## Mouse liver proteome in carbon tetrachloride-induced fibrosis with and without NPLC0393 treatment [1-125 of 502]

Male C57BL/6 mice were given carbon tetrachloride (CCl4) by intraperitoneal injection twice weekly for four weeks to induce liver fibrosis, and one group also received daily NPLC0393. NPLC0393 is a small molecule isolated from the herb Gynostemma pentaphyllum that has been reported to have antifibrotic effects. Controls received olive oil, the vehicle for CCl4. CCl4 is bioactivated by cytochrome P450 2E1 in hepatocytes around the central vein, which causes repeated pericentral injury, inflammation and activation of hepatic stellate cells that lay down scar matrix.

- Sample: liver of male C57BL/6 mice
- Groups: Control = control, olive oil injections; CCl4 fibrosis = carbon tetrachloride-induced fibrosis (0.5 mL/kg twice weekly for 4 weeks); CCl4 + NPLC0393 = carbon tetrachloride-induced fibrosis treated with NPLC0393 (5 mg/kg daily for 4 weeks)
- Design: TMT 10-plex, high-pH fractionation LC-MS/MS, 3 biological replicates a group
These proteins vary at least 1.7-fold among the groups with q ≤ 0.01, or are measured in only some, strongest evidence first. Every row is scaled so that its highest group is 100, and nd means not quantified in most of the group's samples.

- Glul – Glutamine synthetase | Control = 100, CCl4 fibrosis = 7, CCl4 + NPLC0393 = 44
- Hsd3b5 – NADPH-dependent 3-keto-steroid reductase Hsd3b5 | Control = 100, CCl4 fibrosis = 6, CCl4 + NPLC0393 = 46
- Mup2 – Major urinary protein 2 | Control = 100, CCl4 fibrosis = 5, CCl4 + NPLC0393 = 23
- Gpnmb – Transmembrane glycoprotein NMB | Control = 13, CCl4 fibrosis = 100, CCl4 + NPLC0393 = 55
- Lhpp – Phospholysine phosphohistidine inorganic pyrophosphate phosphatase | Control = 100, CCl4 fibrosis = 14, CCl4 + NPLC0393 = 51
- Mup17 – Major urinary protein 17 | Control = 100, CCl4 fibrosis = 7, CCl4 + NPLC0393 = 15
- Slc1a2 – Excitatory amino acid transporter 2 | Control = 100, CCl4 fibrosis = 17, CCl4 + NPLC0393 = 57
- Oat – Ornithine aminotransferase, mitochondrial | Control = 100, CCl4 fibrosis = 15, CCl4 + NPLC0393 = 57
- Cyp4a12a – Cytochrome P450 4A12A | Control = 100, CCl4 fibrosis = 15, CCl4 + NPLC0393 = 37
- Cyp7b1 – Cytochrome P450 7B1 | Control = 100, CCl4 fibrosis = 12, CCl4 + NPLC0393 = 44
- Slco1a1 – Solute carrier organic anion transporter family member 1A1 | Control = 100, CCl4 fibrosis = 13, CCl4 + NPLC0393 = 64
- Bltp1 – Bridge-like lipid transfer protein family member 1 | Control = 100, CCl4 fibrosis = 17, CCl4 + NPLC0393 = 70
- Golm1 – Golgi membrane protein 1 | Control = 18, CCl4 fibrosis = 100, CCl4 + NPLC0393 = 33
- Acnat2 – Acyl-coenzyme A amino acid N-acyltransferase 2 | Control = 12, CCl4 fibrosis = 100, CCl4 + NPLC0393 = 24
- S100g – Protein S100-G | Control = 12, CCl4 fibrosis = 100, CCl4 + NPLC0393 = 12
- Abcd2 – ATP-binding cassette sub-family D member 2 | Control = 28, CCl4 fibrosis = 100, CCl4 + NPLC0393 = 66
- Cyp8b1 – 7-alpha-hydroxycholest-4-en-3-one 12-alpha-hydroxylase | Control = 100, CCl4 fibrosis = 20, CCl4 + NPLC0393 = 59
- Lgals3 – Galectin-3 | Control = 19, CCl4 fibrosis = 100, CCl4 + NPLC0393 = 29
- Spc24 – Kinetochore protein Spc24 | Control = 12, CCl4 fibrosis = 100, CCl4 + NPLC0393 = 15
- Cd63 – CD63 antigen | Control = 22, CCl4 fibrosis = 100, CCl4 + NPLC0393 = 53
- Cyp2e1 – Cytochrome P450 2E1 | Control = 100, CCl4 fibrosis = 25, CCl4 + NPLC0393 = 62
- Cyp2c54 – Cytochrome P450 2C54 | Control = 100, CCl4 fibrosis = 28, CCl4 + NPLC0393 = 79
- Mtnd1 – NADH-ubiquinone oxidoreductase chain 1 | Control = 32, CCl4 fibrosis = 17, CCl4 + NPLC0393 = 100
- Cyp2c37 – Cytochrome P450 2C37 | Control = 100, CCl4 fibrosis = 21, CCl4 + NPLC0393 = 33
- Epx – Eosinophil peroxidase | Control = 31, CCl4 fibrosis = 100, CCl4 + NPLC0393 = 69
- Mcm6 – DNA replication licensing factor MCM6 | Control = 20, CCl4 fibrosis = 100, CCl4 + NPLC0393 = 30
- Stmn1 – Stathmin | Control = 18, CCl4 fibrosis = 100, CCl4 + NPLC0393 = 21
- Atp5f1d – ATP synthase F(1) complex subunit delta, mitochondrial | Control = 29, CCl4 fibrosis = 24, CCl4 + NPLC0393 = 100
- Selenbp2 – Selenium-binding protein 2 | Control = 100, CCl4 fibrosis = 22, CCl4 + NPLC0393 = 45
- Serpinh1 – Serpin H1 | Control = 26, CCl4 fibrosis = 100, CCl4 + NPLC0393 = 42
- Mcm3 – DNA replication licensing factor MCM3 | Control = 22, CCl4 fibrosis = 100, CCl4 + NPLC0393 = 27
- Mcm5 – DNA replication licensing factor MCM5 | Control = 22, CCl4 fibrosis = 100, CCl4 + NPLC0393 = 25
- Ifi27l2b – Interferon alpha-inducible protein 27-like protein 2B | Control = 23, CCl4 fibrosis = 100, CCl4 + NPLC0393 = 27
- Srd5a1 – 3-oxo-5-alpha-steroid 4-dehydrogenase 1 | Control = 100, CCl4 fibrosis = 25, CCl4 + NPLC0393 = 53
- Pbk – Lymphokine-activated killer T-cell-originated protein kinase | Control = 18, CCl4 fibrosis = 100, CCl4 + NPLC0393 = 16
- Fhl2 – Four and a half LIM domains protein 2 | Control = 24, CCl4 fibrosis = 100, CCl4 + NPLC0393 = 29
- F13a1 – Coagulation factor XIII A chain | Control = 26, CCl4 fibrosis = 100, CCl4 + NPLC0393 = 52
- Tubb6 – Tubulin beta-6 chain | Control = 35, CCl4 fibrosis = 100, CCl4 + NPLC0393 = 57
- Clu – Clusterin | Control = 22, CCl4 fibrosis = 100, CCl4 + NPLC0393 = 18
- Fkbp10 – Peptidyl-prolyl cis-trans isomerase FKBP10 | Control = 27, CCl4 fibrosis = 100, CCl4 + NPLC0393 = 39
- Jmjd8 – JmjC domain-containing protein 8 | Control = 100, CCl4 fibrosis = 22, CCl4 + NPLC0393 = 32
- Mcm2 – DNA replication licensing factor MCM2 | Control = 24, CCl4 fibrosis = 100, CCl4 + NPLC0393 = 27
- Mcm7 – DNA replication licensing factor MCM7 | Control = 24, CCl4 fibrosis = 100, CCl4 + NPLC0393 = 28
- Psat1 – Phosphoserine aminotransferase | Control = 30, CCl4 fibrosis = 100, CCl4 + NPLC0393 = 44
- Rcn3 – Reticulocalbin-3 | Control = 29, CCl4 fibrosis = 100, CCl4 + NPLC0393 = 41
- Nudt7 – Peroxisomal coenzyme A diphosphatase NUDT7 | Control = 100, CCl4 fibrosis = 26, CCl4 + NPLC0393 = 87
- Hmgb2 – High mobility group protein B2 | Control = 36, CCl4 fibrosis = 100, CCl4 + NPLC0393 = 64
- Ly6d – Lymphocyte antigen 6D | Control = 28, CCl4 fibrosis = 100, CCl4 + NPLC0393 = 25
- Mib2 – E3 ubiquitin-protein ligase MIB2 | Control = 100, CCl4 fibrosis = 30, CCl4 + NPLC0393 = 39
- Gpx8 – Probable glutathione peroxidase 8 | Control = 30, CCl4 fibrosis = 100, CCl4 + NPLC0393 = 44
- Mmp12 – Macrophage metalloelastase | Control = 21, CCl4 fibrosis = 100, CCl4 + NPLC0393 = 23
- Cyp2b10 – Cytochrome P450 2B10 | Control = 24, CCl4 fibrosis = 100, CCl4 + NPLC0393 = 52
- Vtn – Vitronectin | Control = 22, CCl4 fibrosis = 100, CCl4 + NPLC0393 = 21
- Lig1 – DNA ligase 1 | Control = 26, CCl4 fibrosis = 100, CCl4 + NPLC0393 = 32
- Cdk1 – Cyclin-dependent kinase 1 | Control = 25, CCl4 fibrosis = 100, CCl4 + NPLC0393 = 22
- Angptl6 – Angiopoietin-related protein 6 | Control = 100, CCl4 fibrosis = 31, CCl4 + NPLC0393 = 60
- Csrp3 – Cysteine and glycine-rich protein 3 | Control = 100, CCl4 fibrosis = 32, CCl4 + NPLC0393 = 60
- Ccnd1 – G1/S-specific cyclin-D1 | Control = 25, CCl4 fibrosis = 100, CCl4 + NPLC0393 = 32
- Mthfd1l – Monofunctional C1-tetrahydrofolate synthase, mitochondrial | Control = 32, CCl4 fibrosis = 100, CCl4 + NPLC0393 = 71
- Crtap – Cartilage-associated protein | Control = 24, CCl4 fibrosis = 100, CCl4 + NPLC0393 = 29
- Ncam1 – Neural cell adhesion molecule 1 | Control = 26, CCl4 fibrosis = 100, CCl4 + NPLC0393 = 41
- Rplp1 – Large ribosomal subunit protein P1 | Control = 33, CCl4 fibrosis = 25, CCl4 + NPLC0393 = 100
- Fbln2 – Fibulin-2 | Control = 32, CCl4 fibrosis = 100, CCl4 + NPLC0393 = 47
- Mcm4 – DNA replication licensing factor MCM4 | Control = 27, CCl4 fibrosis = 100, CCl4 + NPLC0393 = 27
- Soat1 – Sterol O-acyltransferase 1 | Control = 29, CCl4 fibrosis = 100, CCl4 + NPLC0393 = 40
- Mfge8 – Lactadherin | Control = 27, CCl4 fibrosis = 100, CCl4 + NPLC0393 = 33
- Smc4 – Structural maintenance of chromosomes protein 4 | Control = 28, CCl4 fibrosis = 100, CCl4 + NPLC0393 = 34
- Alox15 – Polyunsaturated fatty acid lipoxygenase ALOX15 | Control = 29, CCl4 fibrosis = 100, CCl4 + NPLC0393 = 61
- Gsta1 – Glutathione S-transferase A1 | Control = 28, CCl4 fibrosis = 100, CCl4 + NPLC0393 = 48
- Cyp2u1 – Cytochrome P450 2U1 | Control = 100, CCl4 fibrosis = 32, CCl4 + NPLC0393 = 57
- Cyp1a2 – Cytochrome P450 1A2 | Control = 100, CCl4 fibrosis = 28, CCl4 + NPLC0393 = 83
- Col3a1 – Collagen alpha-1(III) chain | Control = 33, CCl4 fibrosis = 100, CCl4 + NPLC0393 = 70
- Tagln2 – Transgelin-2 | Control = 38, CCl4 fibrosis = 100, CCl4 + NPLC0393 = 60
- Prg2 – Bone marrow proteoglycan | Control = 34, CCl4 fibrosis = 100, CCl4 + NPLC0393 = 79
- Wdr89 – WD repeat-containing protein 89 | Control = 100, CCl4 fibrosis = 29, CCl4 + NPLC0393 = 64
- Smc2 – Structural maintenance of chromosomes protein 2 | Control = 29, CCl4 fibrosis = 100, CCl4 + NPLC0393 = 34
- Il1rn – Interleukin-1 receptor antagonist protein | Control = 27, CCl4 fibrosis = 100, CCl4 + NPLC0393 = 40
- Hjurp – Holliday junction recognition protein | Control = 46, CCl4 fibrosis = 26, CCl4 + NPLC0393 = 100
- Capn6 – Calpain-6 | Control = 34, CCl4 fibrosis = 100, CCl4 + NPLC0393 = 60
- Ppic – Peptidyl-prolyl cis-trans isomerase C | Control = 34, CCl4 fibrosis = 100, CCl4 + NPLC0393 = 52
- Fblim1 – Filamin-binding LIM protein 1 | Control = 30, CCl4 fibrosis = 100, CCl4 + NPLC0393 = 34
- Basp1 – Brain acid soluble protein 1 | Control = 31, CCl4 fibrosis = 100, CCl4 + NPLC0393 = 47
- Aox3 – Aldehyde oxidase 3 | Control = 100, CCl4 fibrosis = 36, CCl4 + NPLC0393 = 60
- Retreg1 – Reticulophagy regulator 1 | Control = 33, CCl4 fibrosis = 100, CCl4 + NPLC0393 = 39
- Cyp2c50 – Cytochrome P450 2C50 | Control = 100, CCl4 fibrosis = 37, CCl4 + NPLC0393 = 60
- Gbp1 – Guanylate-binding protein 1 | Control = 100, CCl4 fibrosis = 36, CCl4 + NPLC0393 = 75
- Spp2 – Secreted phosphoprotein 24 | Control = 27, CCl4 fibrosis = 100, CCl4 + NPLC0393 = 21
- Col15a1 – Collagen alpha-1(XV) chain | Control = 31, CCl4 fibrosis = 100, CCl4 + NPLC0393 = 56
- Cyp2f2 – Cytochrome P450 2F2 | Control = 100, CCl4 fibrosis = 32, CCl4 + NPLC0393 = 98
- Anxa1 – Annexin A1 | Control = 36, CCl4 fibrosis = 100, CCl4 + NPLC0393 = 58
- Ckb – Creatine kinase B-type | Control = 37, CCl4 fibrosis = 100, CCl4 + NPLC0393 = 59
- Top2a – DNA topoisomerase 2-alpha | Control = 25, CCl4 fibrosis = 100, CCl4 + NPLC0393 = 26
- Cyp39a1 – 24-hydroxycholesterol 7-alpha-hydroxylase | Control = 37, CCl4 fibrosis = 100, CCl4 + NPLC0393 = 58
- Mif – Macrophage migration inhibitory factor | Control = 100, CCl4 fibrosis = 37, CCl4 + NPLC0393 = 84
- Igfbp1 – Insulin-like growth factor-binding protein 1 | Control = 26, CCl4 fibrosis = 100, CCl4 + NPLC0393 = 24
- Slc15a3 – Solute carrier family 15 member 3 | Control = 34, CCl4 fibrosis = 100, CCl4 + NPLC0393 = 29
- Abcc1 – Multidrug resistance-associated protein 1 | Control = 46, CCl4 fibrosis = 29, CCl4 + NPLC0393 = 100
- Cyp2a5/Cyp2a4 – Cytochrome P450 2A5 | Control = 100, CCl4 fibrosis = 25, CCl4 + NPLC0393 = 66
- Atf6 – Cyclic AMP-dependent transcription factor ATF-6 alpha | Control = 32, CCl4 fibrosis = 100, CCl4 + NPLC0393 = 33
- Fn1 – Fibronectin | Control = 39, CCl4 fibrosis = 100, CCl4 + NPLC0393 = 53
- Ccn1 – CCN family member 1 | Control = 27, CCl4 fibrosis = 100, CCl4 + NPLC0393 = 26
- Macrod1 – ADP-ribose glycohydrolase MACROD1 | Control = 63, CCl4 fibrosis = 32, CCl4 + NPLC0393 = 100
- Ear2 – Eosinophil cationic protein 2 | Control = 38, CCl4 fibrosis = 100, CCl4 + NPLC0393 = 77
- Sqstm1 – Sequestosome-1 | Control = 38, CCl4 fibrosis = 100, CCl4 + NPLC0393 = 31
- Ces3a – Carboxylesterase 3A | Control = 86, CCl4 fibrosis = 34, CCl4 + NPLC0393 = 100
- Hpgds – Hematopoietic prostaglandin D synthase | Control = 35, CCl4 fibrosis = 100, CCl4 + NPLC0393 = 48
- Mpv17l – Mpv17-like protein | Control = 63, CCl4 fibrosis = 31, CCl4 + NPLC0393 = 100
- Gstp1 – Glutathione S-transferase P 1 | Control = 72, CCl4 fibrosis = 30, CCl4 + NPLC0393 = 100
- Mrc2 – C-type mannose receptor 2 | Control = 36, CCl4 fibrosis = 100, CCl4 + NPLC0393 = 42
- Serpina7 – Thyroxine-binding globulin | Control = 29, CCl4 fibrosis = 100, CCl4 + NPLC0393 = 28
- P3h1 – Prolyl 3-hydroxylase 1 | Control = 38, CCl4 fibrosis = 100, CCl4 + NPLC0393 = 44
- Sugct – Succinyl-CoA:glutarate CoA-transferase | Control = 100, CCl4 fibrosis = 39, CCl4 + NPLC0393 = 65
- Ugt1a1 – UDP-glucuronosyltransferase 1A1 | Control = 82, CCl4 fibrosis = 40, CCl4 + NPLC0393 = 100
- Fen1 – Flap endonuclease 1 | Control = 36, CCl4 fibrosis = 100, CCl4 + NPLC0393 = 43
- Lpl – Lipoprotein lipase | Control = 33, CCl4 fibrosis = 100, CCl4 + NPLC0393 = 43
- Capg – Macrophage-capping protein | Control = 38, CCl4 fibrosis = 100, CCl4 + NPLC0393 = 57
- Thrsp – Thyroid hormone-inducible hepatic protein | Control = 100, CCl4 fibrosis = 35, CCl4 + NPLC0393 = 81
- Ca3 – Carbonic anhydrase 3 | Control = 100, CCl4 fibrosis = 39, CCl4 + NPLC0393 = 91
- Pcolce – Procollagen C-endopeptidase enhancer 1 | Control = 36, CCl4 fibrosis = 100, CCl4 + NPLC0393 = 45
- Slc7a8 – Large neutral amino acids transporter small subunit 2 | Control = 37, CCl4 fibrosis = 100, CCl4 + NPLC0393 = 43
- Ces3b – Carboxylesterase 3B | Control = 100, CCl4 fibrosis = 37, CCl4 + NPLC0393 = 78
- Dolk – Dolichol kinase | Control = 60, CCl4 fibrosis = 33, CCl4 + NPLC0393 = 100
- Sytl5 – Synaptotagmin-like protein 5 | Control = 78, CCl4 fibrosis = 31, CCl4 + NPLC0393 = 100
- Eif4a2 – Eukaryotic initiation factor 4A-II | Control = 58, CCl4 fibrosis = 33, CCl4 + NPLC0393 = 100
- Hspb1 – Heat shock protein beta-1 | Control = 32, CCl4 fibrosis = 100, CCl4 + NPLC0393 = 59

Proteins of pericentral hepatocytes, including glutamine synthetase (Glul), Cyp2e1, ornithine aminotransferase, the glutamate transporter Slc1a2 and Cyp7b1, are highest in control livers, fall sharply with CCl4 and are partly restored in NPLC0393-treated mice, as expected from zone-3 damage. Markers of DNA replication and proliferation (Mcm3, Mcm6, Pcna, Stmn1), injury-associated macrophage proteins (Gpnmb, galectin-3, CD63) and the collagen chaperone Serpinh1 peak in the CCl4 group. These are whole-liver measurements, so part of the change reflects shifts in cell composition, such as immune infiltration and proliferating cells, as well as changes in expression within cells.